## Protein distribution across lysate, microsomes and REEP5-isolated ER from human HEK293T cells (1 to 363 of 3996)

HEK293T cells expressing cleavable, epitope-tagged REEP5, a marker of ER tubules, were fractionated in steps: whole-cell lysate, a crude microsomal pellet from differential centrifugation, and ER vesicles immunoisolated through the REEP5 tag. Following each protein across these steps shows which ones co-purify with ER membranes.

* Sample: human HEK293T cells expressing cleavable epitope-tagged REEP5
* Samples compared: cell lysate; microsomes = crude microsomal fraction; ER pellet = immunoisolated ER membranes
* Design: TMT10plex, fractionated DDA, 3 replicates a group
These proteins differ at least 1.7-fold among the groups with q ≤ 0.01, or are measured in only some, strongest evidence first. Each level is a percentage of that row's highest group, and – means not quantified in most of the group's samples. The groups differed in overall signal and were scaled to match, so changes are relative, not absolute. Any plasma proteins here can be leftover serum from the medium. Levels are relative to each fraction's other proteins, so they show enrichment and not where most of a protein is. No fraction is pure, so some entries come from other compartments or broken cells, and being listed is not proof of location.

| gene | protein name | cell lysate | microsomes | ER pellet |
| --- | --- | --- | --- | --- |
| MMGT1 | ER membrane protein complex subunit 5 | 1 | 3 | 100 |
| BCAP31 | B-cell receptor-associated protein 31 | 1 | 2 | 100 |
| TMEM33 | Transmembrane protein 33 | 2 | 6 | 100 |
| DHRS13 | Dehydrogenase/reductase SDR family member 13 | 2 | 7 | 100 |
| EMC10 | ER membrane protein complex subunit 10 | 2 | 8 | 100 |
| REEP3 | Receptor expression-enhancing protein 3 | 2 | 7 | 100 |
| EPHX1 | Epoxide hydrolase 1 | 2 | 7 | 100 |
| PRAF2 | PRA1 family protein 2 | 2 | 6 | 100 |
| TMBIM6 | Bax inhibitor 1 | 1 | 5 | 100 |
| BRI3BP | BRI3-binding protein | 2 | 7 | 100 |
| RDH11 | Retinol dehydrogenase 11 | 2 | 7 | 100 |
| PBXIP1 | Pre-B-cell leukemia transcription factor-interacting protein 1 | 2 | 7 | 100 |
| TMEM41B | Transmembrane protein 41B | 3 | 8 | 100 |
| STX18 | Syntaxin-18 | 2 | 8 | 100 |
| GPAT4 | Glycerol-3-phosphate acyltransferase 4 | 3 | 8 | 100 |
| ARL6IP1 | ADP-ribosylation factor-like protein 6-interacting protein 1 | 1 | 3 | 100 |
| EMC2 | ER membrane protein complex subunit 2 | 3 | 9 | 100 |
| GHDC | GH3 domain-containing protein | 3 | 10 | 100 |
| MPDU1 | Mannose-P-dolichol utilization defect 1 protein | 3 | 9 | 100 |
| DNAJB4 | DnaJ homolog subfamily B member 4 | 2 | 8 | 100 |
| TMEM109 | Voltage-gated monoatomic cation channel TMEM109 | 2 | 7 | 100 |
| CAMLG | Guided entry of tail-anchored proteins factor CAMLG | 3 | 8 | 100 |
| MAGT1 | Dolichyl-diphosphooligosaccharide--protein glycosyltransferase subunit MAGT1 | 2 | 8 | 100 |
| VMA21 | Vacuolar ATPase assembly integral membrane protein VMA21 | 3 | 7 | 100 |
| RETREG1 | Reticulophagy regulator 1 | 3 | 8 | 100 |
| ALG6 | Dolichyl pyrophosphate Man9GlcNAc2 alpha-1,3-glucosyltransferase | 2 | 8 | 100 |
| VAPB | Vesicle-associated membrane protein-associated protein B/C | 3 | 8 | 100 |
| REEP6 | Receptor expression-enhancing protein 6 | 3 | 5 | 100 |
| ATL3 | Atlastin-3 | 3 | 9 | 100 |
| SLC27A1 | Long-chain fatty acid transport protein 1 | 3 | 9 | 100 |
| CISD2 | CDGSH iron-sulfur domain-containing protein 2 | 3 | 7 | 100 |
| CLPTM1 | Putative lipid scramblase CLPTM1 | 3 | 9 | 100 |
| ZMPSTE24 | CAAX prenyl protease 1 homolog | 3 | 10 | 100 |
| HSD17B12 | Very-long-chain 3-oxoacyl-CoA reductase | 3 | 8 | 100 |
| PDE3B | cGMP-inhibited 3',5'-cyclic phosphodiesterase 3B | 3 | 10 | 100 |
| CERS6 | Ceramide synthase 6 | 3 | 8 | 100 |
| COMT | Catechol O-methyltransferase | 2 | 7 | 100 |
| INPP5K | Inositol polyphosphate 5-phosphatase K | 3 | 9 | 100 |
| BCAP29 | B-cell receptor-associated protein 29 | 3 | 6 | 100 |
| DHDDS | Dehydrodolichyl diphosphate synthase complex subunit DHDDS | 3 | 9 | 100 |
| LMBR1 | Limb region 1 protein homolog | 3 | 7 | 100 |
| SSR3 | Translocon-associated protein subunit gamma | 3 | 8 | 100 |
| TMEM41A | Transmembrane protein 41A | 2 | 7 | 100 |
| DDOST | Dolichyl-diphosphooligosaccharide--protein glycosyltransferase 48 kDa subunit | 3 | 10 | 100 |
| LNPK | Endoplasmic reticulum junction formation protein lunapark | 3 | 9 | 100 |
| MBOAT7 | Membrane-bound acylglycerophosphatidylinositol O-acyltransferase MBOAT7 | 3 | 10 | 100 |
| EMC4 | ER membrane protein complex subunit 4 | 3 | 10 | 100 |
| ITPRIP | Inositol 1,4,5-trisphosphate receptor-interacting protein | 3 | 8 | 100 |
| SEC61A2 | Protein transport protein Sec61 subunit alpha isoform 2 | 3 | 7 | 100 |
| NEMP1 | Nuclear envelope integral membrane protein 1 | 2 | 9 | 100 |
| ATL2 | Atlastin-2 | 3 | 8 | 100 |
| ERLIN2 | Erlin-2 | 3 | 10 | 100 |
| IKBIP | Inhibitor of nuclear factor kappa-B kinase-interacting protein | 3 | 6 | 100 |
| SPCS3 | Signal peptidase complex subunit 3 | 2 | 9 | 100 |
| BAG2 | BAG family molecular chaperone regulator 2 | 3 | 5 | 100 |
| HM13 | Signal peptide peptidase | 2 | 6 | 100 |
| TMUB1 | Transmembrane and ubiquitin-like domain-containing protein 1 | 3 | 8 | 100 |
| TECR | Very-long-chain enoyl-CoA reductase | 3 | 10 | 100 |
| ACSL4 | Long-chain-fatty-acid--CoA ligase 4 | 3 | 12 | 100 |
| ALG11 | GDP-Man:Man(3)GlcNAc(2)-PP-Dol alpha-1,2-mannosyltransferase | 3 | 9 | 100 |
| SEC61A1 | Protein transport protein Sec61 subunit alpha isoform 1 | 4 | 8 | 100 |
| DNAJB14 | DnaJ homolog subfamily B member 14 | 3 | 9 | 100 |
| BET1 | BET1 homolog | 3 | 12 | 100 |
| BNIP1 | Vesicle transport protein SEC20 | 3 | 7 | 100 |
| RTN4 | Reticulon-4 | 3 | 8 | 100 |
| KDSR | 3-ketodihydrosphingosine reductase | 4 | 10 | 100 |
| ARL6IP5 | PRA1 family protein 3 | 3 | 6 | 100 |
| HMOX2 | Heme oxygenase 2 | 3 | 9 | 100 |
| TMEM38B | Trimeric intracellular cation channel type B | 3 | 9 | 100 |
| LMF1 | Lipase maturation factor 1 | 3 | 10 | 100 |
| CYP51A1 | Lanosterol 14-alpha demethylase | 3 | 9 | 100 |
| RHBDD2 | Rhomboid domain-containing protein 2 | 2 | 9 | 100 |
| MFSD9 | Major facilitator superfamily domain-containing protein 9 | 3 | 10 | 100 |
| ABHD6 | Monoacylglycerol lipase ABHD6 | 3 | 10 | 100 |
| SEC11A | Signal peptidase complex catalytic subunit SEC11A | 3 | 8 | 100 |
| NIPA1 | Magnesium transporter NIPA1 | 3 | 7 | 100 |
| CHP1 | Calcineurin B homologous protein 1 | 4 | 9 | 100 |
| PIGP | Phosphatidylinositol N-acetylglucosaminyltransferase subunit P | 4 | 8 | 100 |
| SELENOS | Selenoprotein S | 3 | 9 | 100 |
| CCDC47 | PAT complex subunit CCDC47 | 3 | 10 | 100 |
| ERLIN1 | Erlin-1 | 3 | 9 | 100 |
| STBD1 | Starch-binding domain-containing protein 1 | 4 | 13 | 100 |
| FAF2 | FAS-associated factor 2 | 3 | 9 | 100 |
| UBE2G2 | Ubiquitin-conjugating enzyme E2 G2 | 3 | 12 | 100 |
| QPCTL | Glutaminyl-peptide cyclotransferase-like protein | 4 | 10 | 100 |
| TMEM97 | Sigma intracellular receptor 2 | 3 | 6 | 100 |
| RFT1 | Man(5)GlcNAc(2)-PP-dolichol translocation protein RFT1 | 3 | 9 | 100 |
| RAB5IF | GEL complex subunit OPTI | 3 | 10 | 100 |
| TMX1 | Thioredoxin-related transmembrane protein 1 | 3 | 10 | 100 |
| ARHGEF28 | Rho guanine nucleotide exchange factor 28 | 4 | 12 | 100 |
| EMC8 | ER membrane protein complex subunit 8 | 4 | 12 | 100 |
| SPCS2 | Signal peptidase complex subunit 2 | 3 | 10 | 100 |
| DAD1 | Dolichyl-diphosphooligosaccharide--protein glycosyltransferase subunit DAD1 | 3 | 7 | 100 |
| MBOAT2 | Membrane-bound glycerophospholipid O-acyltransferase 2 | 4 | 14 | 100 |
| ICMT | Protein-S-isoprenylcysteine O-methyltransferase | 4 | 10 | 100 |
| ALG5 | Dolichyl-phosphate beta-glucosyltransferase | 3 | 10 | 100 |
| APMAP | Adipocyte plasma membrane-associated protein | 3 | 10 | 100 |
| SYVN1 | E3 ubiquitin-protein ligase synoviolin | 4 | 10 | 100 |
| NSDHL | Sterol-4-alpha-carboxylate 3-dehydrogenase, decarboxylating | 4 | 11 | 100 |
| ALDH3A2 | Aldehyde dehydrogenase family 3 member A2 | 4 | 10 | 100 |
| SNRK | SNF-related serine/threonine-protein kinase | 3 | 8 | 100 |
| MFSD10 | Major facilitator superfamily domain-containing protein 10 | 3 | 7 | 100 |
| SLC30A7 | Zinc transporter 7 | 3 | 13 | 100 |
| OSBPL8 | Oxysterol-binding protein-related protein 8 | 4 | 10 | 100 |
| RTN3 | Reticulon-3 | 4 | 8 | 100 |
| SEC61beta_bait |  | 3 | 12 | 100 |
| ORMDL2 | ORM1-like protein 2 | 3 | 10 | 100 |
| ODR4 | Protein odr-4 homolog | 3 | 10 | 100 |
| AGPAT3 | 1-acyl-sn-glycerol-3-phosphate acyltransferase gamma | 4 | 9 | 100 |
| SIGMAR1 | Sigma non-opioid intracellular receptor 1 | 3 | 9 | 100 |
| ZFYVE27 | Protrudin | 4 | 7 | 100 |
| ANO10 | Anoctamin-10 | 4 | 11 | 100 |
| SEC63 | Translocation protein SEC63 homolog | 3 | 10 | 100 |
| AP4M1 | AP-4 complex subunit mu-1 | 4 | 9 | 100 |
| PCYOX1L | Prenylcysteine oxidase 1-like | 3 | 8 | 100 |
| DHCR24 | Delta(24)-sterol reductase | 4 | 8 | 100 |
| RTN1 | Reticulon-1 | 4 | 11 | 100 |
| NDC1 | Nucleoporin NDC1 | 4 | 10 | 100 |
| LPCAT1 | Lysophosphatidylcholine acyltransferase 1 | 4 | 14 | 100 |
| PRXL2A | Peroxiredoxin-like 2A | 4 | 9 | 100 |
| PIGK | GPI-anchor transamidase | 3 | 11 | 100 |
| UBE2J2 | Ubiquitin-conjugating enzyme E2 J2 | 3 | 11 | 100 |
| SLC33A1 | Acetyl-coenzyme A transporter 1 | 4 | 11 | 100 |
| REEP4 | Receptor expression-enhancing protein 4 | 4 | 11 | 100 |
| DPM1 | Dolichol-phosphate mannosyltransferase subunit 1 | 3 | 12 | 100 |
| GRAMD1A | Protein Aster-A | 4 | 11 | 100 |
| SC5D | Lathosterol oxidase | 4 | 11 | 100 |
| EMC7 | Endoplasmic reticulum membrane protein complex subunit 7 | 4 | 10 | 100 |
| HERPUD1 | Homocysteine-responsive endoplasmic reticulum-resident ubiquitin-like domain member 1 protein | 4 | 15 | 100 |
| SEC62 | Translocation protein SEC62 | 3 | 10 | 100 |
| TMCC1 | Transmembrane and coiled-coil domains protein 1 | 4 | 13 | 100 |
| ENDOD1 | Endonuclease domain-containing 1 protein | 4 | 9 | 100 |
| CANX | Calnexin | 3 | 10 | 100 |
| VAPA | Vesicle-associated membrane protein-associated protein A | 4 | 10 | 100 |
| TRAM1 | Translocating chain-associated membrane protein 1 | 4 | 11 | 100 |
| KRT18 | Keratin, type I cytoskeletal 18 | 2 | 3 | 100 |
| B3GALNT2 | UDP-GalNAc:beta-1,3-N-acetylgalactosaminyltransferase 2 | 4 | 11 | 100 |
| RETREG2 | Reticulophagy regulator 2 | 5 | 9 | 100 |
| LPCAT4 | Lysophospholipid acyltransferase LPCAT4 | 4 | 10 | 100 |
| VPS13D | Intermembrane lipid transfer protein VPS13D | 3 | 5 | 100 |
| DHRS7B | Dehydrogenase/reductase SDR family member 7B | 4 | 9 | 100 |
| TGOLN2 | Trans-Golgi network integral membrane protein 2 | 4 | 17 | 100 |
| SLC37A4 | Glucose-6-phosphate exchanger SLC37A4 | 4 | 11 | 100 |
| SRPRB | Signal recognition particle receptor subunit beta | 3 | 11 | 100 |
| SACM1L | Phosphatidylinositol-3-phosphatase SAC1 | 4 | 11 | 100 |
| DNAJB12 | DnaJ homolog subfamily B member 12 | 4 | 11 | 100 |
| C2CD2L | Phospholipid transfer protein C2CD2L | 5 | 12 | 100 |
| TEX2 | Testis-expressed protein 2 | 5 | 10 | 100 |
| TAP2 | Antigen peptide transporter 2 | 5 | 10 | 100 |
| SMIM13 | Small integral membrane protein 13 | 4 | 9 | 100 |
| DGKE | Diacylglycerol kinase epsilon | 5 | 11 | 100 |
| ALG9 | Alpha-1,2-mannosyltransferase ALG9 | 3 | 10 | 100 |
| SGPL1 | Sphingosine-1-phosphate lyase 1 | 4 | 11 | 100 |
| RUSF1 | RUS family member 1 | 4 | 9 | 100 |
| SEL1L | Protein sel-1 homolog 1 | 5 | 13 | 100 |
| ATP2A2 | Sarcoplasmic/endoplasmic reticulum calcium ATPase 2 | 4 | 10 | 100 |
| RETSAT | All-trans-retinol 13,14-reductase | 5 | 15 | 100 |
| FSTL1 | Follistatin-related protein 1 | 5 | 15 | 100 |
| ELMOD2 | ELMO domain-containing protein 2 | 4 | 10 | 100 |
| SCD | Stearoyl-CoA desaturase | 5 | 12 | 100 |
| ESYT1 | Extended synaptotagmin-1 | 5 | 12 | 100 |
| SOAT1 | Sterol O-acyltransferase 1 | 5 | 11 | 100 |
| EMC1 | ER membrane protein complex subunit 1 | 4 | 12 | 100 |
| SLC39A7 | Zinc transporter SLC39A7 | 4 | 11 | 100 |
| POMK | Protein O-mannose kinase | 4 | 12 | 100 |
| DNAJC1 | DnaJ homolog subfamily C member 1 | 4 | 11 | 100 |
| LMAN1 | Protein ERGIC-53 | 4 | 19 | 100 |
| TMX3 | Protein disulfide-isomerase TMX3 | 4 | 11 | 100 |
| PTK7 | Inactive tyrosine-protein kinase 7 | 4 | 7 | 100 |
| RPN1 | Dolichyl-diphosphooligosaccharide--protein glycosyltransferase subunit 1 | 4 | 11 | 100 |
| CCDC167 | Coiled-coil domain-containing protein 167 | 2 | 7 | 100 |
| SQLE | Squalene monooxygenase | 5 | 11 | 100 |
| ZNF839 | Zinc finger protein 839 | 4 | 12 | 100 |
| YIPF1 | Protein YIPF1 | 5 | 20 | 100 |
| EMD | Emerin | 4 | 14 | 100 |
| TRIM59 | Tripartite motif-containing protein 59 | 4 | 13 | 100 |
| FNDC3A | Fibronectin type-III domain-containing protein 3A | 4 | 13 | 100 |
| SLMAP | Sarcolemmal membrane-associated protein | 5 | 14 | 100 |
| LRRC59 | Leucine-rich repeat-containing protein 59 | 3 | 9 | 100 |
| MANF | Mesencephalic astrocyte-derived neurotrophic factor | 3 | 7 | 100 |
| TMCC2 | Transmembrane and coiled-coil domains protein 2 | 5 | 16 | 100 |
| PDZD8 | PDZ domain-containing protein 8 | 5 | 12 | 100 |
| TMED10 | Transmembrane emp24 domain-containing protein 10 | 4 | 23 | 100 |
| SGPP1 | Sphingosine-1-phosphate phosphatase 1 | 5 | 11 | 100 |
| RDH10 | Retinol dehydrogenase 10 | 5 | 13 | 100 |
| SGCB | Beta-sarcoglycan | 5 | 13 | 100 |
| MLEC | Malectin | 5 | 13 | 100 |
| SCD5 | Stearoyl-CoA desaturase 5 | 5 | 14 | 100 |
| ITPRIPL1 | Inositol 1,4,5-trisphosphate receptor-interacting protein-like 1 | 5 | 10 | 100 |
| ALG14 | UDP-N-acetylglucosamine transferase subunit ALG14 | 4 | 11 | 100 |
| CLCC1 | Chloride channel CLIC-like protein 1 | 5 | 14 | 100 |
| DNAJC14 | DnaJ homolog subfamily C member 14 | 5 | 12 | 100 |
| MIA2 | Melanoma inhibitory activity protein 2 | 3 | 10 | 100 |
| AMFR | E3 ubiquitin-protein ligase AMFR | 5 | 12 | 100 |
| LMF2 | Lipase maturation factor 2 | 5 | 14 | 100 |
| ATP6AP2 | Renin receptor | 5 | 12 | 100 |
| CLMN | Calmin | 5 | 12 | 100 |
| HMOX1 | Heme oxygenase 1 | 5 | 13 | 100 |
| SDF2 | Stromal cell-derived factor 2 | 4 | 15 | 100 |
| CERS1 | Ceramide synthase 1 | 4 | 16 | 100 |
| TMEM259 | Membralin | 5 | 10 | 100 |
| PIGA | Phosphatidylinositol N-acetylglucosaminyltransferase subunit A | 5 | 14 | 100 |
| TMEM245 | Transmembrane protein 245 | 2 | 8 | 100 |
| SLC27A4 | Long-chain fatty acid transport protein 4 | 3 | 10 | 100 |
| UBXN4 | UBX domain-containing protein 4 | 5 | 12 | 100 |
| HERPUD2 | Homocysteine-responsive endoplasmic reticulum-resident ubiquitin-like domain member 2 protein | 5 | 15 | 100 |
| GPAT3 | Glycerol-3-phosphate acyltransferase 3 | 3 | 8 | 100 |
| STT3A | Dolichyl-diphosphooligosaccharide--protein glycosyltransferase subunit STT3A | 5 | 11 | 100 |
| GANC | Neutral alpha-glucosidase C | 5 | 15 | 100 |
| ASH1L | Histone-lysine N-methyltransferase ASH1L | 4 | 7 | 100 |
| CYB5R3 | NADH-cytochrome b5 reductase 3 | 4 | 10 | 100 |
| TMX2 | Thioredoxin-related transmembrane protein 2 | 5 | 11 | 100 |
| NEMP2 | Nuclear envelope integral membrane protein 2 | 6 | 9 | 100 |
| SEC22B | Vesicle-trafficking protein SEC22b | 5 | 15 | 100 |
| ABHD12 | Lysophosphatidylserine lipase ABHD12 | 4 | 10 | 100 |
| FNDC3B | Fibronectin type III domain-containing protein 3B | 5 | 14 | 100 |
| SRPRA | Signal recognition particle receptor subunit alpha | 5 | 15 | 100 |
| KCNA3 | Potassium voltage-gated channel subfamily A member 3 | 5 | 14 | 100 |
| LRPAP1 | Alpha-2-macroglobulin receptor-associated protein | 4 | 7 | 100 |
| TMEM131L | Transmembrane protein 131-like | 6 | 15 | 100 |
| CYP2S1 | Cytochrome P450 2S1 | 5 | 10 | 100 |
| USP33 | Ubiquitin carboxyl-terminal hydrolase 33 | 5 | 13 | 100 |
| OS9 | Protein OS-9 | 5 | 12 | 100 |
| RPN2 | Dolichyl-diphosphooligosaccharide--protein glycosyltransferase subunit 2 | 4 | 7 | 100 |
| YIF1B | Protein YIF1B | 6 | 14 | 100 |
| HERC1 | Probable E3 ubiquitin-protein ligase HERC1 | 5 | 9 | 100 |
| ERG28 | Ergosterol biosynthetic protein 28 homolog | 5 | 7 | 100 |
| CKAP4 | Cytoskeleton-associated protein 4 | 4 | 10 | 100 |
| WLS | Protein wntless homolog | 5 | 17 | 100 |
| TMEM9 | Proton-transporting V-type ATPase complex assembly regulator TMEM9 | 5 | 18 | 100 |
| NBAS | NBAS subunit of NRZ tethering complex | 5 | 13 | 100 |
| TMEM161B | Transmembrane protein 161B | 5 | 10 | 100 |
| OTULINL | Inactive ubiquitin thioesterase OTULINL | 5 | 10 | 100 |
| PEDS1 | Plasmanylethanolamine desaturase 1 | 6 | 14 | 100 |
| POMT1 | Protein O-mannosyl-transferase 1 | 6 | 14 | 100 |
| NAGLU | Alpha-N-acetylglucosaminidase | 5 | 9 | 100 |
| PCSK5 | Proprotein convertase subtilisin/kexin type 5 | 5 | 16 | 100 |
| DDRGK1 | DDRGK domain-containing protein 1 | 4 | 10 | 100 |
| CHST14 | Carbohydrate sulfotransferase 14 | 5 | 18 | 100 |
| ALG13 | UDP-N-acetylglucosamine transferase subunit ALG13 | 5 | 14 | 100 |
| SCFD1 | Sec1 family domain-containing protein 1 | 5 | 16 | 100 |
| HACD2 | Very-long-chain (3R)-3-hydroxyacyl-CoA dehydratase 2 | 5 | 12 | 100 |
| WFS1 | Wolframin | 6 | 11 | 100 |
| ILVBL | 2-hydroxyacyl-CoA lyase 2 | 6 | 16 | 100 |
| DNAJC18 | DnaJ homolog subfamily C member 18 | 4 | 10 | 100 |
| ATP13A1 | Endoplasmic reticulum transmembrane helix translocase | 5 | 12 | 100 |
| EMC6 | ER membrane protein complex subunit 6 | 6 | 10 | 100 |
| TBL2 | Transducin beta-like protein 2 | 5 | 13 | 100 |
| RASSF1 | Ras association domain-containing protein 1 | 6 | 10 | 100 |
| SLC27A6 | Long-chain fatty acid transport protein 6 | 6 | 10 | 100 |
| RER1 | Protein RER1 | 6 | 18 | 100 |
| HMGCR | 3-hydroxy-3-methylglutaryl-coenzyme A reductase | 6 | 15 | 100 |
| PNPLA6 | Patatin-like phospholipase domain-containing protein 6 | 6 | 13 | 100 |
| HLA-E | HLA class I histocompatibility antigen, alpha chain E | 5 | 12 | 100 |
| JPH1 | Junctophilin-1 | 6 | 14 | 100 |
| FAM241A | Uncharacterized protein FAM241A | 5 | 14 | 100 |
| HSD17B7 | 3-keto-steroid reductase/17-beta-hydroxysteroid dehydrogenase 7 | 5 | 13 | 100 |
| RNASET2 | Ribonuclease T2 | 6 | 17 | 100 |
| C6orf89 | Bombesin receptor-activated protein C6orf89 | 5 | 11 | 100 |
| SLC66A2 | Solute carrier family 66 member 2 | 6 | 14 | 100 |
| SEMA4B | Semaphorin-4B | 6 | 13 | 100 |
| B4GAT1 | Beta-1,4-glucuronyltransferase 1 | 6 | 21 | 100 |
| DNAJC25 | DnaJ homolog subfamily C member 25 | 4 | 11 | 100 |
| YIPF5 | Protein YIPF5 | 4 | 16 | 100 |
| DIPK2A | Divergent protein kinase domain 2A | 5 | 27 | 100 |
| HCN2 | Potassium/sodium hyperpolarization-activated cyclic nucleotide-gated channel 2 | 6 | 12 | 100 |
| RNF170 | E3 ubiquitin-protein ligase RNF170 | 6 | 14 | 100 |
| APLP2 | Amyloid beta precursor like protein 2 | 5 | 19 | 100 |
| B3GLCT | Beta-1,3-glucosyltransferase | 6 | 16 | 100 |
| EMILIN3 | EMILIN-3 | 6 | 20 | 100 |
| POGLUT3 | Protein O-glucosyltransferase 3 | 6 | 13 | 100 |
| HACD3 | Very-long-chain (3R)-3-hydroxyacyl-CoA dehydratase 3 | 6 | 14 | 100 |
| NCEH1 | Neutral cholesterol ester hydrolase 1 | 6 | 13 | 100 |
| TMEM43 | Transmembrane protein 43 | 4 | 10 | 100 |
| YIPF4 | Protein YIPF4 | 5 | 23 | 100 |
| CALR | Calreticulin | 5 | 14 | 100 |
| LTBP1 | Latent-transforming growth factor beta-binding protein 1 | 6 | 12 | 100 |
| PKMYT1 | Membrane-associated tyrosine- and threonine-specific cdc2-inhibitory kinase | 6 | 18 | 100 |
| AAAS | Aladin | 5 | 12 | 100 |
| GPAA1 | GPI-anchor transamidase component GPAA1 | 6 | 13 | 100 |
| PDIA3 | Protein disulfide-isomerase A3 | 5 | 13 | 100 |
| ESYT2 | Extended synaptotagmin-2 | 6 | 14 | 100 |
| PGRMC1 | Membrane-associated progesterone receptor component 1 | 6 | 13 | 100 |
| GPC6 | Glypican-6 | 4 | 12 | 100 |
| PPIB | Peptidyl-prolyl cis-trans isomerase B | 5 | 14 | 100 |
| RCN2 | Reticulocalbin-2 | 6 | 15 | 100 |
| CLPTM1L | Lipid scramblase CLPTM1L | 6 | 18 | 100 |
| ERP29 | Endoplasmic reticulum resident protein 29 | 5 | 13 | 100 |
| TBC1D20 | TBC1 domain family member 20 | 6 | 12 | 100 |
| GET1 | Guided entry of tail-anchored proteins factor 1 | 5 | 14 | 100 |
| BFAR | Bifunctional apoptosis regulator | 5 | 11 | 100 |
| MOSPD2 | Motile sperm domain-containing protein 2 | 6 | 12 | 100 |
| LBR | Delta(14)-sterol reductase LBR | 6 | 16 | 100 |
| CCPG1 | Cell cycle progression protein 1 | 6 | 14 | 100 |
| LPGAT1 | Acyl-CoA:lysophosphatidylglycerol acyltransferase 1 | 7 | 14 | 100 |
| NENF | Neudesin | 6 | 13 | 100 |
| GRAMD4 | GRAM domain-containing protein 4 | 7 | 17 | 100 |
| CDK5RAP3 | CDK5 regulatory subunit-associated protein 3 | 6 | 16 | 100 |
| BLTP2 | Bridge-like lipid transfer protein family member 2 | 6 | 15 | 100 |
| ERP44 | Endoplasmic reticulum resident protein 44 | 6 | 24 | 100 |
| CYP20A1 | Cytochrome P450 20A1 | 6 | 14 | 100 |
| AUP1 | Lipid droplet-regulating VLDL assembly factor AUP1 | 6 | 13 | 100 |
| FKBP7 | Peptidyl-prolyl cis-trans isomerase FKBP7 | 5 | 12 | 100 |
| TMEM131 | Transmembrane protein 131 | 6 | 13 | 100 |
| PRKCSH | Glucosidase 2 subunit beta | 5 | 11 | 100 |
| EI24 | Etoposide-induced protein 2.4 homolog | 7 | 13 | 100 |
| LDAH | Lipid droplet-associated hydrolase | 6 | 15 | 100 |
| ALG1 | Chitobiosyldiphosphodolichol beta-mannosyltransferase | 6 | 14 | 100 |
| PTDSS2 | Phosphatidylserine synthase 2 | 7 | 16 | 100 |
| UFL1 | E3 UFM1-protein ligase 1 | 6 | 14 | 100 |
| SSR1 | Translocon-associated protein subunit alpha | 5 | 13 | 100 |
| CDKAL1 | Threonylcarbamoyladenosine tRNA methylthiotransferase | 6 | 13 | 100 |
| USP20 | Ubiquitin carboxyl-terminal hydrolase 20 | 7 | 17 | 100 |
| TEX264 | Testis-expressed protein 264 | 7 | 15 | 100 |
| SPTLC2 | Serine palmitoyltransferase 2 | 7 | 13 | 100 |
| RNF145 | RING finger protein 145 | 5 | 17 | 100 |
| HYOU1 | Hypoxia up-regulated protein 1 | 5 | 15 | 100 |
| DPY19L4 | Probable C-mannosyltransferase DPY19L4 | 7 | 13 | 100 |
| TMPPE | Transmembrane protein with metallophosphoesterase domain | 7 | 16 | 100 |
| POMGNT2 | Protein O-linked-mannose beta-1,4-N-acetylglucosaminyltransferase 2 | 7 | 14 | 100 |
| SIKE1 | Suppressor of IKBKE 1 | 6 | 14 | 100 |
| ABHD3 | Phospholipase ABHD3 | 6 | 14 | 100 |
| TMTC3 | Protein O-mannosyl-transferase TMTC3 | 6 | 15 | 100 |
| TMCO1 | Calcium load-activated calcium channel | 5 | 13 | 100 |
| DHRS3 | Short-chain dehydrogenase/reductase 3 | 4 | 10 | 100 |
| DLC1 | Rho GTPase-activating protein 7 | 6 | 12 | 100 |
| GGT7 | Glutathione hydrolase 7 | 7 | 14 | 100 |
| RTEL1 | Regulator of telomere elongation helicase 1 | 6 | 8 | 100 |
| STIM1 | Stromal interaction molecule 1 | 6 | 16 | 100 |
| CEPT1 | Choline/ethanolaminephosphotransferase 1 | 6 | 10 | 100 |
| P4HB | Protein disulfide-isomerase | 5 | 13 | 100 |
| TMEM67 | Meckelin | 5 | 19 | 100 |
| UBAC2 | Ubiquitin-associated domain-containing protein 2 | 6 | 17 | 100 |
| ATRN | Attractin | 6 | 19 | 100 |
| SLC27A2 | Long-chain fatty acid transport protein 2 | 7 | 12 | 100 |
| CLGN | Calmegin | 7 | 14 | 100 |
| ERN1 | Serine/threonine-protein kinase/endoribonuclease IRE1 | 6 | 14 | 100 |
| ABHD16A | Phosphatidylserine lipase ABHD16A | 7 | 15 | 100 |
| YIF1A | Protein YIF1A | 7 | 15 | 100 |
| PGRMC2 | Membrane-associated progesterone receptor component 2 | 6 | 14 | 100 |
| RNF5 | E3 ubiquitin-protein ligase RNF5 | 6 | 11 | 100 |
| RAB7A | Ras-related protein Rab-7a | 6 | 17 | 100 |
| PPIC | Peptidyl-prolyl cis-trans isomerase C | 6 | 15 | 100 |
| ERGIC1 | Endoplasmic reticulum-Golgi intermediate compartment protein 1 | 7 | 20 | 100 |
| RABL3 | Rab-like protein 3 | 7 | 16 | 100 |
| TAP1 | Antigen peptide transporter 1 | 7 | 14 | 100 |
| ATF6 | Cyclic AMP-dependent transcription factor ATF-6 alpha | 4 | 13 | 100 |
| TMEM205 | Transmembrane protein 205 | 6 | 13 | 100 |
| FBN2 | Fibrillin-2 | 7 | 16 | 100 |
| LPCAT2 | Lysophosphatidylcholine acyltransferase 2 | 7 | 15 | 100 |
| B4GALT1 | Beta-1,4-galactosyltransferase 1 | 7 | 23 | 100 |
| PIGU | GPI-anchor transamidase component PIGU | 6 | 11 | 100 |
| SPTLC1 | Serine palmitoyltransferase 1 | 7 | 13 | 100 |
| PIGS | GPI-anchor transamidase component PIGS | 7 | 13 | 100 |
| TOR3A | Torsin-3A | 7 | 14 | 100 |
| SUN2 | SUN domain-containing protein 2 | 7 | 24 | 100 |
| ARHGAP32 | Rho GTPase-activating protein 32 | 6 | 12 | 100 |
| DNAJC3 | DnaJ homolog subfamily C member 3 | 5 | 13 | 100 |
| LSS | Lanosterol synthase | 7 | 15 | 100 |
| SCFD2 | Sec1 family domain-containing protein 2 | 4 | 11 | 100 |
| LAMB1 | Laminin subunit beta-1 | 6 | 14 | 100 |
| PIGT | GPI-anchor transamidase component PIGT | 7 | 15 | 100 |
| TOR1A | Torsin-1A | 7 | 14 | 100 |

Proteins that peak in the immunoisolated fraction are largely ER membrane residents, including EMC subunits, REEP3, REEP5 and REEP6, atlastin-3, BCAP31, TMBIM6 and the ER-phagy receptor RETREG1. Because each step loses material, levels are relative between fractions and not amounts per cell.